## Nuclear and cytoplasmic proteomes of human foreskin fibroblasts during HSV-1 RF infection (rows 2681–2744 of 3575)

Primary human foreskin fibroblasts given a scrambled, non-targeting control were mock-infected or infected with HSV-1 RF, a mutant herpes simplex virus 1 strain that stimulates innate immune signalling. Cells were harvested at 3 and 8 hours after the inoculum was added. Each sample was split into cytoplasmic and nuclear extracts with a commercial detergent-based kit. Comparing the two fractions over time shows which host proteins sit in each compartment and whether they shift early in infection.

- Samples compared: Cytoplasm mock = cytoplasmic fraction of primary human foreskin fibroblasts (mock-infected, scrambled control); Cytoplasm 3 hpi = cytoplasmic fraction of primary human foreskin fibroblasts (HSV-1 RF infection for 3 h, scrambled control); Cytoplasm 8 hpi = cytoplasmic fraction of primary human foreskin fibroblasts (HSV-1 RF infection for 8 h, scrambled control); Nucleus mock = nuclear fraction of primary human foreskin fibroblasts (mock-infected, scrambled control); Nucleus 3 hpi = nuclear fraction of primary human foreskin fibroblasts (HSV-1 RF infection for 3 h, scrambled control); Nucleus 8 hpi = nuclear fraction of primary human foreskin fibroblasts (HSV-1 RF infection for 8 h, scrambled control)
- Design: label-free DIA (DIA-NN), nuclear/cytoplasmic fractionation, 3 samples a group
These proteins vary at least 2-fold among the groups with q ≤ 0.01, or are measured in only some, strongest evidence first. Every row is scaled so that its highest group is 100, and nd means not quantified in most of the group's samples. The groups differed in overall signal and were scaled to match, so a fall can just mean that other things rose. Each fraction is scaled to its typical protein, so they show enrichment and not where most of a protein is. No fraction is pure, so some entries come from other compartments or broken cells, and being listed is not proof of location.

MRPS28 (Small ribosomal subunit protein bS1m): Cytoplasm mock = 89, Cytoplasm 3 hpi = 96, Cytoplasm 8 hpi = 100, Nucleus mock = 37, Nucleus 3 hpi = nd, Nucleus 8 hpi = nd; KLC4 (Kinesin light chain 4): Cytoplasm mock = 93, Cytoplasm 3 hpi = 84, Cytoplasm 8 hpi = 100, Nucleus mock = 34, Nucleus 3 hpi = nd, Nucleus 8 hpi = nd; AOX1 (Aldehyde oxidase): Cytoplasm mock = 36, Cytoplasm 3 hpi = 33, Cytoplasm 8 hpi = 34, Nucleus mock = nd, Nucleus 3 hpi = 100, Nucleus 8 hpi = 62; COPS7A (COP9 signalosome complex subunit 7a): Cytoplasm mock = 83, Cytoplasm 3 hpi = 100, Cytoplasm 8 hpi = 95, Nucleus mock = 47, Nucleus 3 hpi = 32, Nucleus 8 hpi = 30; WRNIP1 (ATPase WRNIP1): Cytoplasm mock = 44, Cytoplasm 3 hpi = 41, Cytoplasm 8 hpi = 43, Nucleus mock = 100, Nucleus 3 hpi = 93, Nucleus 8 hpi = 42; PRRC2C (Protein PRRC2C): Cytoplasm mock = 88, Cytoplasm 3 hpi = 100, Cytoplasm 8 hpi = 83, Nucleus mock = 71, Nucleus 3 hpi = 37, Nucleus 8 hpi = 70; CHP1 (Calcineurin B homologous protein 1): Cytoplasm mock = 46, Cytoplasm 3 hpi = 46, Cytoplasm 8 hpi = 43, Nucleus mock = 87, Nucleus 3 hpi = 75, Nucleus 8 hpi = 100; YTHDF2 (YTH domain-containing family protein 2): Cytoplasm mock = 100, Cytoplasm 3 hpi = 90, Cytoplasm 8 hpi = 82, Nucleus mock = 34, Nucleus 3 hpi = 27, Nucleus 8 hpi = 24; SRP14 (Signal recognition particle 14 kDa protein): Cytoplasm mock = 100, Cytoplasm 3 hpi = 92, Cytoplasm 8 hpi = 74, Nucleus mock = 94, Nucleus 3 hpi = 80, Nucleus 8 hpi = 41.
SRC (Proto-oncogene tyrosine-protein kinase Src): Cytoplasm mock = 67, Cytoplasm 3 hpi = 65, Cytoplasm 8 hpi = 62, Nucleus mock = 44, Nucleus 3 hpi = 72, Nucleus 8 hpi = 100; VPS51 (Vacuolar protein sorting-associated protein 51 homolog): Cytoplasm mock = 98, Cytoplasm 3 hpi = 99, Cytoplasm 8 hpi = 100, Nucleus mock = nd, Nucleus 3 hpi = 19, Nucleus 8 hpi = nd; ECPAS (Proteasome adapter and scaffold protein ECM29): Cytoplasm mock = 93, Cytoplasm 3 hpi = 95, Cytoplasm 8 hpi = 100, Nucleus mock = 42, Nucleus 3 hpi = 44, Nucleus 8 hpi = 37; SELENOI (Ethanolaminephosphotransferase 1): Cytoplasm mock = 88, Cytoplasm 3 hpi = 100, Cytoplasm 8 hpi = 86, Nucleus mock = 32, Nucleus 3 hpi = nd, Nucleus 8 hpi = nd; WDR13 (WD repeat-containing protein 13): Cytoplasm mock = 92, Cytoplasm 3 hpi = 88, Cytoplasm 8 hpi = 100, Nucleus mock = 41, Nucleus 3 hpi = nd, Nucleus 8 hpi = nd; MTFR1L (Mitochondrial fission regulator 1-like): Cytoplasm mock = 48, Cytoplasm 3 hpi = 43, Cytoplasm 8 hpi = 26, Nucleus mock = 82, Nucleus 3 hpi = 100, Nucleus 8 hpi = 89; PRC1 (Protein regulator of cytokinesis 1): Cytoplasm mock = 20, Cytoplasm 3 hpi = 26, Cytoplasm 8 hpi = 50, Nucleus mock = nd, Nucleus 3 hpi = nd, Nucleus 8 hpi = 100; COX7A2 (Cytochrome c oxidase subunit 7A2, mitochondrial): Cytoplasm mock = 70, Cytoplasm 3 hpi = 100, Cytoplasm 8 hpi = 86, Nucleus mock = 34, Nucleus 3 hpi = 33, Nucleus 8 hpi = 48; NCOA4 (Nuclear receptor coactivator 4): Cytoplasm mock = 29, Cytoplasm 3 hpi = nd, Cytoplasm 8 hpi = nd, Nucleus mock = 100, Nucleus 3 hpi = 57, Nucleus 8 hpi = 37.
SLC2A6 (Solute carrier family 2, facilitated glucose transporter member 6): Cytoplasm mock = 40, Cytoplasm 3 hpi = 43, Cytoplasm 8 hpi = 42, Nucleus mock = 86, Nucleus 3 hpi = 100, Nucleus 8 hpi = 76; LRRC8D (Volume-regulated anion channel subunit LRRC8D): Cytoplasm mock = nd, Cytoplasm 3 hpi = 27, Cytoplasm 8 hpi = nd, Nucleus mock = 78, Nucleus 3 hpi = 72, Nucleus 8 hpi = 100; CTBP1 (C-terminal-binding protein 1): Cytoplasm mock = 48, Cytoplasm 3 hpi = 48, Cytoplasm 8 hpi = 57, Nucleus mock = 99, Nucleus 3 hpi = 100, Nucleus 8 hpi = 56; GPHN (Gephyrin): Cytoplasm mock = 25, Cytoplasm 3 hpi = 25, Cytoplasm 8 hpi = 28, Nucleus mock = nd, Nucleus 3 hpi = 26, Nucleus 8 hpi = 100; HADHA (Trifunctional enzyme subunit alpha, mitochondrial): Cytoplasm mock = 95, Cytoplasm 3 hpi = 100, Cytoplasm 8 hpi = 95, Nucleus mock = 50, Nucleus 3 hpi = 47, Nucleus 8 hpi = 67; CALHM2 (Calcium homeostasis modulator protein 2): Cytoplasm mock = 83, Cytoplasm 3 hpi = 89, Cytoplasm 8 hpi = 100, Nucleus mock = 45, Nucleus 3 hpi = 45, Nucleus 8 hpi = 20; MRPL1 (Large ribosomal subunit protein uL1m): Cytoplasm mock = 100, Cytoplasm 3 hpi = 95, Cytoplasm 8 hpi = 97, Nucleus mock = 36, Nucleus 3 hpi = nd, Nucleus 8 hpi = nd; TMEM41B (Transmembrane protein 41B): Cytoplasm mock = 92, Cytoplasm 3 hpi = 77, Cytoplasm 8 hpi = 100, Nucleus mock = 62, Nucleus 3 hpi = 36, Nucleus 8 hpi = 19; ALG6 (Dolichyl pyrophosphate Man9GlcNAc2 alpha-1,3-glucosyltransferase): Cytoplasm mock = 66, Cytoplasm 3 hpi = 71, Cytoplasm 8 hpi = 100, Nucleus mock = 33, Nucleus 3 hpi = nd, Nucleus 8 hpi = 29.
TFE3 (Transcription factor E3): Cytoplasm mock = 42, Cytoplasm 3 hpi = 45, Cytoplasm 8 hpi = 35, Nucleus mock = nd, Nucleus 3 hpi = nd, Nucleus 8 hpi = 100; GTPBP1 (GTP-binding protein 1): Cytoplasm mock = 85, Cytoplasm 3 hpi = 94, Cytoplasm 8 hpi = 100, Nucleus mock = 22, Nucleus 3 hpi = 51, Nucleus 8 hpi = nd; M6PR (Cation-dependent mannose-6-phosphate receptor): Cytoplasm mock = 100, Cytoplasm 3 hpi = 92, Cytoplasm 8 hpi = 99, Nucleus mock = 21, Nucleus 3 hpi = 50, Nucleus 8 hpi = nd; IFIT5 (Interferon-induced protein with tetratricopeptide repeats 5): Cytoplasm mock = 90, Cytoplasm 3 hpi = 91, Cytoplasm 8 hpi = 100, Nucleus mock = 41, Nucleus 3 hpi = nd, Nucleus 8 hpi = 52; SEC23IP (SEC23-interacting protein): Cytoplasm mock = 100, Cytoplasm 3 hpi = 95, Cytoplasm 8 hpi = 99, Nucleus mock = nd, Nucleus 3 hpi = 25, Nucleus 8 hpi = nd; HMGB3 (High mobility group protein B3): Cytoplasm mock = 91, Cytoplasm 3 hpi = 90, Cytoplasm 8 hpi = 100, Nucleus mock = 44, Nucleus 3 hpi = 49, Nucleus 8 hpi = 44; NEDD8 (Ubiquitin-like protein NEDD8): Cytoplasm mock = 64, Cytoplasm 3 hpi = 100, Cytoplasm 8 hpi = 70, Nucleus mock = 35, Nucleus 3 hpi = 29, Nucleus 8 hpi = 32; MAP2K2 (Dual specificity mitogen-activated protein kinase kinase 2): Cytoplasm mock = 100, Cytoplasm 3 hpi = 91, Cytoplasm 8 hpi = 98, Nucleus mock = 36, Nucleus 3 hpi = nd, Nucleus 8 hpi = nd; ZFTRAF1 (Zinc finger TRAF-type-containing protein 1): Cytoplasm mock = 37, Cytoplasm 3 hpi = 34, Cytoplasm 8 hpi = nd, Nucleus mock = 100, Nucleus 3 hpi = 93, Nucleus 8 hpi = nd.
DNAJA2 (DnaJ homolog subfamily A member 2): Cytoplasm mock = 44, Cytoplasm 3 hpi = 51, Cytoplasm 8 hpi = 39, Nucleus mock = 37, Nucleus 3 hpi = 33, Nucleus 8 hpi = 100; KDM1B (Lysine-specific histone demethylase 2): Cytoplasm mock = 55, Cytoplasm 3 hpi = nd, Cytoplasm 8 hpi = nd, Nucleus mock = 100, Nucleus 3 hpi = 96, Nucleus 8 hpi = 37; UBL5 (Ubiquitin-like protein 5): Cytoplasm mock = 53, Cytoplasm 3 hpi = 46, Cytoplasm 8 hpi = 37, Nucleus mock = 100, Nucleus 3 hpi = 94, Nucleus 8 hpi = 43; NSF (Vesicle-fusing ATPase): Cytoplasm mock = 100, Cytoplasm 3 hpi = 99, Cytoplasm 8 hpi = 100, Nucleus mock = 56, Nucleus 3 hpi = 47, Nucleus 8 hpi = 48; DNTTIP1 (Deoxynucleotidyltransferase terminal-interacting protein 1): Cytoplasm mock = 31, Cytoplasm 3 hpi = 32, Cytoplasm 8 hpi = 37, Nucleus mock = 61, Nucleus 3 hpi = 100, Nucleus 8 hpi = 72; DAG1 (Dystroglycan 1): Cytoplasm mock = 20, Cytoplasm 3 hpi = 23, Cytoplasm 8 hpi = nd, Nucleus mock = 100, Nucleus 3 hpi = 60, Nucleus 8 hpi = 75; PSMB3 (Proteasome subunit beta type-3): Cytoplasm mock = 60, Cytoplasm 3 hpi = 64, Cytoplasm 8 hpi = 76, Nucleus mock = 95, Nucleus 3 hpi = 100, Nucleus 8 hpi = 49; DHX9 (ATP-dependent RNA helicase A): Cytoplasm mock = 46, Cytoplasm 3 hpi = 45, Cytoplasm 8 hpi = 48, Nucleus mock = 77, Nucleus 3 hpi = 69, Nucleus 8 hpi = 100; SDC4 (Syndecan-4): Cytoplasm mock = 100, Cytoplasm 3 hpi = 46, Cytoplasm 8 hpi = 37, Nucleus mock = 99, Nucleus 3 hpi = 75, Nucleus 8 hpi = 40.
SLC25A11 (Mitochondrial 2-oxoglutarate/malate carrier protein): Cytoplasm mock = 100, Cytoplasm 3 hpi = 82, Cytoplasm 8 hpi = 98, Nucleus mock = 41, Nucleus 3 hpi = 49, Nucleus 8 hpi = 58; KCNMA1 (Calcium-activated potassium channel subunit alpha-1): Cytoplasm mock = 43, Cytoplasm 3 hpi = 42, Cytoplasm 8 hpi = 48, Nucleus mock = 81, Nucleus 3 hpi = 89, Nucleus 8 hpi = 100; TMT1A (Thiol S-methyltransferase TMT1A): Cytoplasm mock = 64, Cytoplasm 3 hpi = 66, Cytoplasm 8 hpi = 73, Nucleus mock = 27, Nucleus 3 hpi = 64, Nucleus 8 hpi = 100; PPFIBP1 (Liprin-beta-1): Cytoplasm mock = 98, Cytoplasm 3 hpi = 100, Cytoplasm 8 hpi = 96, Nucleus mock = 47, Nucleus 3 hpi = 48, Nucleus 8 hpi = 54; CALCOCO2 (Calcium-binding and coiled-coil domain-containing protein 2): Cytoplasm mock = 27, Cytoplasm 3 hpi = 36, Cytoplasm 8 hpi = 28, Nucleus mock = 100, Nucleus 3 hpi = 65, Nucleus 8 hpi = 48; ZBTB7A (Zinc finger and BTB domain-containing protein 7A): Cytoplasm mock = 36, Cytoplasm 3 hpi = 42, Cytoplasm 8 hpi = 50, Nucleus mock = 63, Nucleus 3 hpi = 61, Nucleus 8 hpi = 100; PSMB2 (Proteasome subunit beta type-2): Cytoplasm mock = 57, Cytoplasm 3 hpi = 56, Cytoplasm 8 hpi = 65, Nucleus mock = 93, Nucleus 3 hpi = 100, Nucleus 8 hpi = 46; DNMBP (Dynamin-binding protein): Cytoplasm mock = 63, Cytoplasm 3 hpi = 59, Cytoplasm 8 hpi = 57, Nucleus mock = 41, Nucleus 3 hpi = 55, Nucleus 8 hpi = 100; RPL36A/RPL36AL (Large ribosomal subunit protein eL42): Cytoplasm mock = 98, Cytoplasm 3 hpi = 74, Cytoplasm 8 hpi = 100, Nucleus mock = 47, Nucleus 3 hpi = 36, Nucleus 8 hpi = 54.
MBIP (MAP3K12-binding inhibitory protein 1): Cytoplasm mock = nd, Cytoplasm 3 hpi = nd, Cytoplasm 8 hpi = nd, Nucleus mock = 98, Nucleus 3 hpi = 100, Nucleus 8 hpi = 36; PURB (Transcriptional regulator protein Pur-beta): Cytoplasm mock = 79, Cytoplasm 3 hpi = 90, Cytoplasm 8 hpi = 91, Nucleus mock = 100, Nucleus 3 hpi = 44, Nucleus 8 hpi = 45; SCAMP4 (Secretory carrier-associated membrane protein 4): Cytoplasm mock = 92, Cytoplasm 3 hpi = 83, Cytoplasm 8 hpi = 100, Nucleus mock = 46, Nucleus 3 hpi = 41, Nucleus 8 hpi = 61; BRD8 (Bromodomain-containing protein 8): Cytoplasm mock = nd, Cytoplasm 3 hpi = nd, Cytoplasm 8 hpi = nd, Nucleus mock = 90, Nucleus 3 hpi = 100, Nucleus 8 hpi = 37; CTSA (Lysosomal protective protein): Cytoplasm mock = 56, Cytoplasm 3 hpi = 45, Cytoplasm 8 hpi = 55, Nucleus mock = 97, Nucleus 3 hpi = 97, Nucleus 8 hpi = 100; PSMA5 (Proteasome subunit alpha type-5): Cytoplasm mock = 56, Cytoplasm 3 hpi = 59, Cytoplasm 8 hpi = 59, Nucleus mock = 100, Nucleus 3 hpi = 99, Nucleus 8 hpi = 50; UBQLN1 (Ubiquilin-1): Cytoplasm mock = 100, Cytoplasm 3 hpi = 89, Cytoplasm 8 hpi = 89, Nucleus mock = 43, Nucleus 3 hpi = 68, Nucleus 8 hpi = 57; RAB31 (Ras-related protein Rab-31): Cytoplasm mock = 93, Cytoplasm 3 hpi = 96, Cytoplasm 8 hpi = 100, Nucleus mock = 38, Nucleus 3 hpi = nd, Nucleus 8 hpi = nd; DNAJC16 (DnaJ homolog subfamily C member 16): Cytoplasm mock = 40, Cytoplasm 3 hpi = 43, Cytoplasm 8 hpi = 42, Nucleus mock = 66, Nucleus 3 hpi = 66, Nucleus 8 hpi = 100.
CHD8 (Chromodomain-helicase-DNA-binding protein 8): Cytoplasm mock = 38, Cytoplasm 3 hpi = 23, Cytoplasm 8 hpi = 36, Nucleus mock = 68, Nucleus 3 hpi = 100, Nucleus 8 hpi = nd.